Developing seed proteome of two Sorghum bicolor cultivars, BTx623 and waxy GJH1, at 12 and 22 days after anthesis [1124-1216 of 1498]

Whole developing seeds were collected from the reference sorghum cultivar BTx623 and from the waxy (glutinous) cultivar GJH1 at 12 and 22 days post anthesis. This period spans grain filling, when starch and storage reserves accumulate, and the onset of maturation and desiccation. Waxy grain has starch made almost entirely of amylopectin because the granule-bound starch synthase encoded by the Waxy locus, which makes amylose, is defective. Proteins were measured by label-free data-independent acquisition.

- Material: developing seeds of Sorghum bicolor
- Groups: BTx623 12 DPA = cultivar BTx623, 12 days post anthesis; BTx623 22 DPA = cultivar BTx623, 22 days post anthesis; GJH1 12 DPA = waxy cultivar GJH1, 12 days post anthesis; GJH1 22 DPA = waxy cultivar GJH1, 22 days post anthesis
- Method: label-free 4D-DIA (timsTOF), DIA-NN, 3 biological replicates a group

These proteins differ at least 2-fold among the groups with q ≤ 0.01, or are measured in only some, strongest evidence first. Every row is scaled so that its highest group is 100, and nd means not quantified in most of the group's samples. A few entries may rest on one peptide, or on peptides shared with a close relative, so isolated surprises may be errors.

- SORBI_3007G198000 DOMON domain-containing protein — BTx623 12 DPA = 100, BTx623 22 DPA = 39, GJH1 12 DPA = 59, GJH1 22 DPA = 49
- SORBI_3005G215900 Bowman-Birk serine protease inhibitors family domain-containing protein — BTx623 12 DPA = 37, BTx623 22 DPA = 86, GJH1 12 DPA = 39, GJH1 22 DPA = 100
- SORBI_3003G367500 Fructose-1,6-bisphosphatase, cytosolic — BTx623 12 DPA = 100, BTx623 22 DPA = 56, GJH1 12 DPA = 37, GJH1 22 DPA = 34
- SORBI_3002G355500 C2 domain-containing protein — BTx623 12 DPA = 100, BTx623 22 DPA = 60, GJH1 12 DPA = 65, GJH1 22 DPA = 45
- SORBI_3001G427000 Large ribosomal subunit protein uL4c — BTx623 12 DPA = 100, BTx623 22 DPA = 41, GJH1 12 DPA = 54, GJH1 22 DPA = 37
- SORBI_3009G001900 Uncharacterized protein — BTx623 12 DPA = 100, BTx623 22 DPA = 89, GJH1 12 DPA = 50, GJH1 22 DPA = 57
- SORBI_3004G137500 SUN domain-containing protein — BTx623 12 DPA = 71, BTx623 22 DPA = 100, GJH1 12 DPA = 47, GJH1 22 DPA = 88
- SORBI_3003G151900 Peroxidase — BTx623 12 DPA = 42, BTx623 22 DPA = 72, GJH1 12 DPA = 55, GJH1 22 DPA = 100
- SORBI_3001G300700 Uncharacterized protein — BTx623 12 DPA = 82, BTx623 22 DPA = 100, GJH1 12 DPA = 31, GJH1 22 DPA = 40
- SORBI_3010G233800 KOW domain-containing protein — BTx623 12 DPA = 100, BTx623 22 DPA = 50, GJH1 12 DPA = 97, GJH1 22 DPA = 48
- SORBI_3003G159600 J domain-containing protein — BTx623 12 DPA = 100, BTx623 22 DPA = 66, GJH1 12 DPA = 72, GJH1 22 DPA = 34
- SORBI_3003G229200 Cytochrome P450 — BTx623 12 DPA = 71, BTx623 22 DPA = 100, GJH1 12 DPA = 44, GJH1 22 DPA = 58
- SORBI_3002G288200 Tail-anchored protein insertion receptor WRB — BTx623 12 DPA = 34, BTx623 22 DPA = 44, GJH1 12 DPA = 100, GJH1 22 DPA = 68
- SORBI_3009G254200 DYW domain-containing protein — BTx623 12 DPA = 77, BTx623 22 DPA = 100, GJH1 12 DPA = 50, GJH1 22 DPA = 31
- SORBI_3004G256400 Glycosyltransferase 7 — BTx623 12 DPA = 81, BTx623 22 DPA = 43, GJH1 12 DPA = 100, GJH1 22 DPA = 93
- SORBI_3010G072400 SAC domain-containing protein — BTx623 12 DPA = 32, BTx623 22 DPA = 60, GJH1 12 DPA = 55, GJH1 22 DPA = 100
- SORBI_3003G217200 Endonuclease/exonuclease/phosphatase domain-containing protein — BTx623 12 DPA = 100, BTx623 22 DPA = 76, GJH1 12 DPA = 75, GJH1 22 DPA = 30
- SORBI_3006G015900 Thaumatin-like protein — BTx623 12 DPA = 100, BTx623 22 DPA = 35, GJH1 12 DPA = 35, GJH1 22 DPA = nd
- MCM7 DNA replication licensing factor MCM7 — BTx623 12 DPA = 88, BTx623 22 DPA = 54, GJH1 12 DPA = 100, GJH1 22 DPA = 47
- SORBI_3001G359700 DUF679 domain membrane protein 2 — BTx623 12 DPA = 48, BTx623 22 DPA = 58, GJH1 12 DPA = 80, GJH1 22 DPA = 100
- SORBI_3007G077400 Enoyl-[acyl-carrier-protein] reductase, mitochondrial — BTx623 12 DPA = 63, BTx623 22 DPA = 100, GJH1 12 DPA = 35, GJH1 22 DPA = 54
- SORBI_3003G442500 Glycosyltransferase 2-like domain-containing protein — BTx623 12 DPA = nd, BTx623 22 DPA = 37, GJH1 12 DPA = nd, GJH1 22 DPA = 100
- SORBI_3001G313500 THH1/TOM1/TOM3 domain-containing protein — BTx623 12 DPA = 43, BTx623 22 DPA = 51, GJH1 12 DPA = 71, GJH1 22 DPA = 100
- SORBI_3003G070700 Uncharacterized protein — BTx623 12 DPA = 32, BTx623 22 DPA = 63, GJH1 12 DPA = 51, GJH1 22 DPA = 100
- SORBI_3007G189000 ubiquitinyl hydrolase 1 — BTx623 12 DPA = 100, BTx623 22 DPA = 82, GJH1 12 DPA = 59, GJH1 22 DPA = 47
- SORBI_3001G097500 DUF7798 domain-containing protein — BTx623 12 DPA = 47, BTx623 22 DPA = 50, GJH1 12 DPA = 100, GJH1 22 DPA = 71
- SORBI_3007G031600 C3H1-type domain-containing protein — BTx623 12 DPA = 100, BTx623 22 DPA = 77, GJH1 12 DPA = 31, GJH1 22 DPA = 57
- SORBI_3003G227800 Cytochrome P450 — BTx623 12 DPA = 100, BTx623 22 DPA = 48, GJH1 12 DPA = 59, GJH1 22 DPA = 90
- SORBI_3010G193800 C3H1-type domain-containing protein — BTx623 12 DPA = 100, BTx623 22 DPA = 93, GJH1 12 DPA = 63, GJH1 22 DPA = 48
- SORBI_3001G046400 DUF642 domain-containing protein — BTx623 12 DPA = 43, BTx623 22 DPA = 87, GJH1 12 DPA = 60, GJH1 22 DPA = 100
- SORBI_3005G168800 DJ-1/PfpI domain-containing protein — BTx623 12 DPA = 100, BTx623 22 DPA = 45, GJH1 12 DPA = 86, GJH1 22 DPA = 67
- SORBI_3001G348900 Carboxypeptidase — BTx623 12 DPA = 49, BTx623 22 DPA = 58, GJH1 12 DPA = 52, GJH1 22 DPA = 100
- SORBI_3002G330600 Uncharacterized protein — BTx623 12 DPA = 100, BTx623 22 DPA = 67, GJH1 12 DPA = 68, GJH1 22 DPA = 49
- SORBI_3006G108832 GTD-binding domain-containing protein — BTx623 12 DPA = 48, BTx623 22 DPA = 97, GJH1 12 DPA = 80, GJH1 22 DPA = 100
- SORBI_3005G191700 RRM domain-containing protein — BTx623 12 DPA = 100, BTx623 22 DPA = 91, GJH1 12 DPA = 80, GJH1 22 DPA = 47
- SORBI_3005G022500 non-reducing end alpha-L-arabinofuranosidase — BTx623 12 DPA = 43, BTx623 22 DPA = 66, GJH1 12 DPA = 51, GJH1 22 DPA = 100
- SORBI_3006G106200 Uncharacterized protein — BTx623 12 DPA = 100, BTx623 22 DPA = 61, GJH1 12 DPA = 48, GJH1 22 DPA = 51
- 131L1.2 Putative magnesium-protoporphyrin IX methyltransferase — BTx623 12 DPA = 100, BTx623 22 DPA = 45, GJH1 12 DPA = 45, GJH1 22 DPA = nd
- SORBI_3003G287500 Glycosyltransferase — BTx623 12 DPA = nd, BTx623 22 DPA = 100, GJH1 12 DPA = nd, GJH1 22 DPA = 34
- SORBI_3009G130600 GDSL esterase/lipase — BTx623 12 DPA = 100, BTx623 22 DPA = 68, GJH1 12 DPA = 49, GJH1 22 DPA = 38
- SORBI_3009G102300 mannosyl-glycoprotein endo-beta-N-acetylglucosaminidase — BTx623 12 DPA = 41, BTx623 22 DPA = 49, GJH1 12 DPA = 55, GJH1 22 DPA = 100
- SORBI_3003G344900 SelT-like protein — BTx623 12 DPA = 39, BTx623 22 DPA = 40, GJH1 12 DPA = 71, GJH1 22 DPA = 100
- SORBI_3003G230500 Glucose-1-phosphate adenylyltransferase — BTx623 12 DPA = 47, BTx623 22 DPA = 51, GJH1 12 DPA = 100, GJH1 22 DPA = 87
- SORBI_3007G181600 Enoyl reductase (ER) domain-containing protein — BTx623 12 DPA = 47, BTx623 22 DPA = 64, GJH1 12 DPA = 93, GJH1 22 DPA = 100
- SORBI_3002G153500 Ras-related protein RGP1 — BTx623 12 DPA = 32, BTx623 22 DPA = 39, GJH1 12 DPA = 95, GJH1 22 DPA = 100
- SORBI_3009G126000 Lysosomal beta A mannosidase — BTx623 12 DPA = 100, BTx623 22 DPA = 94, GJH1 12 DPA = 44, GJH1 22 DPA = 71
- SORBI_3001G461700 methionine--tRNA ligase — BTx623 12 DPA = 100, BTx623 22 DPA = 92, GJH1 12 DPA = 49, GJH1 22 DPA = 46
- SORBI_3002G345400 Knottins-like domain-containing protein — BTx623 12 DPA = 100, BTx623 22 DPA = 79, GJH1 12 DPA = 32, GJH1 22 DPA = 85
- SORBI_3002G275900 Calcineurin-like phosphoesterase domain-containing protein — BTx623 12 DPA = 100, BTx623 22 DPA = 85, GJH1 12 DPA = 43, GJH1 22 DPA = 56
- SORBI_3006G249400 Glutamine synthetase — BTx623 12 DPA = 100, BTx623 22 DPA = 55, GJH1 12 DPA = 44, GJH1 22 DPA = 38
- SORBI_3004G010300 Phospholipid/glycerol acyltransferase domain-containing protein — BTx623 12 DPA = 100, BTx623 22 DPA = 63, GJH1 12 DPA = 35, GJH1 22 DPA = 68
- SORBI_3001G112600 Actin-1 — BTx623 12 DPA = 64, BTx623 22 DPA = 50, GJH1 12 DPA = 100, GJH1 22 DPA = 73
- SORBI_3002G056200 40S ribosomal protein S15 — BTx623 12 DPA = 100, BTx623 22 DPA = 89, GJH1 12 DPA = 45, GJH1 22 DPA = 35
- SORBI_3007G036600 Pectinesterase inhibitor domain-containing protein — BTx623 12 DPA = 50, BTx623 22 DPA = 88, GJH1 12 DPA = 50, GJH1 22 DPA = 100
- SORBI_3008G070350 phosphoribosylamine--glycine ligase — BTx623 12 DPA = 31, BTx623 22 DPA = 54, GJH1 12 DPA = 100, GJH1 22 DPA = 53
- SORBI_3008G010800 Long-chain-fatty-acid--CoA ligase — BTx623 12 DPA = 52, BTx623 22 DPA = 100, GJH1 12 DPA = 47, GJH1 22 DPA = 87
- SORBI_3009G173700 Expansin — BTx623 12 DPA = 100, BTx623 22 DPA = 61, GJH1 12 DPA = 43, GJH1 22 DPA = 33
- SORBI_3010G010900 Major facilitator superfamily (MFS) profile domain-containing protein — BTx623 12 DPA = 66, BTx623 22 DPA = 32, GJH1 12 DPA = 100, GJH1 22 DPA = 75
- SORBI_3001G460900 Cathepsin propeptide inhibitor domain-containing protein — BTx623 12 DPA = 100, BTx623 22 DPA = nd, GJH1 12 DPA = 39, GJH1 22 DPA = nd
- SORBI_3009G013400 Amino acid selective channel protein — BTx623 12 DPA = 47, BTx623 22 DPA = 83, GJH1 12 DPA = 62, GJH1 22 DPA = 100
- SORBI_3001G061900 glucan endo-1,3-beta-D-glucosidase — BTx623 12 DPA = 59, BTx623 22 DPA = 50, GJH1 12 DPA = 92, GJH1 22 DPA = 100
- SORBI_3002G379200 Enoyl reductase (ER) domain-containing protein — BTx623 12 DPA = 35, BTx623 22 DPA = 100, GJH1 12 DPA = 55, GJH1 22 DPA = 57
- SORBI_3009G053600 Carboxypeptidase — BTx623 12 DPA = 100, BTx623 22 DPA = 97, GJH1 12 DPA = 95, GJH1 22 DPA = 49
- SORBI_3005G128100 Acyl carrier protein — BTx623 12 DPA = 100, BTx623 22 DPA = 33, GJH1 12 DPA = 78, GJH1 22 DPA = nd
- SORBI_3K031800 3'(2'),5'-bisphosphate nucleotidase — BTx623 12 DPA = 100, BTx623 22 DPA = 49, GJH1 12 DPA = 39, GJH1 22 DPA = 59
- SORBI_3007G113900 Reticulon-like protein — BTx623 12 DPA = 96, BTx623 22 DPA = 45, GJH1 12 DPA = 100, GJH1 22 DPA = 40
- SORBI_3003G205600 Cell wall hydroxyproline-rich glycoprotein — BTx623 12 DPA = 44, BTx623 22 DPA = 55, GJH1 12 DPA = 100, GJH1 22 DPA = 98
- SORBI_3001G293700 Uncharacterized protein — BTx623 12 DPA = 49, BTx623 22 DPA = 66, GJH1 12 DPA = 52, GJH1 22 DPA = 100
- SORBI_3008G079400 glutathione transferase — BTx623 12 DPA = 100, BTx623 22 DPA = 39, GJH1 12 DPA = 38, GJH1 22 DPA = nd
- SORBI_3009G240600 Phospholipase A1 — BTx623 12 DPA = 100, BTx623 22 DPA = 45, GJH1 12 DPA = 60, GJH1 22 DPA = 77
- SORBI_3010G068300 Glycosyltransferase — BTx623 12 DPA = 48, BTx623 22 DPA = 100, GJH1 12 DPA = nd, GJH1 22 DPA = nd
- SORBI_3008G066100 NAD-dependent epimerase/dehydratase domain-containing protein — BTx623 12 DPA = 100, BTx623 22 DPA = 49, GJH1 12 DPA = 50, GJH1 22 DPA = nd
- SORBI_3010G262300 DUF1640 domain-containing protein — BTx623 12 DPA = 43, BTx623 22 DPA = 79, GJH1 12 DPA = 64, GJH1 22 DPA = 100
- SORBI_3001G039400 40S ribosomal protein S26 — BTx623 12 DPA = 75, BTx623 22 DPA = 100, GJH1 12 DPA = 50, GJH1 22 DPA = 51
- SORBI_3002G426700 Negatively light-regulated protein — BTx623 12 DPA = 35, BTx623 22 DPA = 100, GJH1 12 DPA = 41, GJH1 22 DPA = nd
- SORBI_3004G313200 glucan endo-1,3-beta-D-glucosidase — BTx623 12 DPA = 41, BTx623 22 DPA = 55, GJH1 12 DPA = 100, GJH1 22 DPA = 57
- SORBI_3003G146500 Red chlorophyll catabolite reductase — BTx623 12 DPA = 100, BTx623 22 DPA = 87, GJH1 12 DPA = 90, GJH1 22 DPA = 38
- SORBI_3009G242300 60S acidic ribosomal protein P2A — BTx623 12 DPA = 98, BTx623 22 DPA = 100, GJH1 12 DPA = 44, GJH1 22 DPA = 53
- SORBI_3007G025400 glyceraldehyde-3-phosphate dehydrogenase (phosphorylating) — BTx623 12 DPA = 48, BTx623 22 DPA = 100, GJH1 12 DPA = 46, GJH1 22 DPA = 39
- Sb05g010020 ATP-dependent (S)-NAD(P)H-hydrate dehydratase — BTx623 12 DPA = 58, BTx623 22 DPA = 92, GJH1 12 DPA = 48, GJH1 22 DPA = 100
- SORBI_3004G167800 Pectinesterase inhibitor domain-containing protein — BTx623 12 DPA = 47, BTx623 22 DPA = 51, GJH1 12 DPA = 43, GJH1 22 DPA = 100
- SORBI_3006G236700 MDR-like ABC transporter — BTx623 12 DPA = 89, BTx623 22 DPA = 37, GJH1 12 DPA = 100, GJH1 22 DPA = 66
- SORBI_3006G104300 Glutathione hydrolase — BTx623 12 DPA = 49, BTx623 22 DPA = 97, GJH1 12 DPA = 58, GJH1 22 DPA = 100
- rps7-A Small ribosomal subunit protein uS7cz/uS7cy — BTx623 12 DPA = 100, BTx623 22 DPA = 48, GJH1 12 DPA = 45, GJH1 22 DPA = 35
- SORBI_3001G328100 Peroxidase — BTx623 12 DPA = 44, BTx623 22 DPA = 64, GJH1 12 DPA = 64, GJH1 22 DPA = 100
- SORBI_3006G054300 Amidohydrolase-related domain-containing protein — BTx623 12 DPA = 100, BTx623 22 DPA = 79, GJH1 12 DPA = 78, GJH1 22 DPA = 47
- SORBI_3003G247100 Peptidase A1 domain-containing protein — BTx623 12 DPA = 50, BTx623 22 DPA = 50, GJH1 12 DPA = 75, GJH1 22 DPA = 100
- SORBI_3010G094800 Glycine-rich protein — BTx623 12 DPA = 100, BTx623 22 DPA = 87, GJH1 12 DPA = 49, GJH1 22 DPA = 73
- SORBI_3009G049400 Kinesin-like protein — BTx623 12 DPA = 100, BTx623 22 DPA = 58, GJH1 12 DPA = 88, GJH1 22 DPA = 45
- SORBI_3002G419700 EF-hand domain-containing protein — BTx623 12 DPA = 100, BTx623 22 DPA = 38, GJH1 12 DPA = 71, GJH1 22 DPA = nd
- SORBI_3004G175500 L-ascorbate peroxidase — BTx623 12 DPA = 100, BTx623 22 DPA = 49, GJH1 12 DPA = 59, GJH1 22 DPA = 45
- SORBI_3002G058700 Glycine-rich RNA-binding protein — BTx623 12 DPA = 76, BTx623 22 DPA = 100, GJH1 12 DPA = 42, GJH1 22 DPA = 69
- SORBI_3010G178200 Uncharacterized protein — BTx623 12 DPA = 100, BTx623 22 DPA = 95, GJH1 12 DPA = 70, GJH1 22 DPA = 40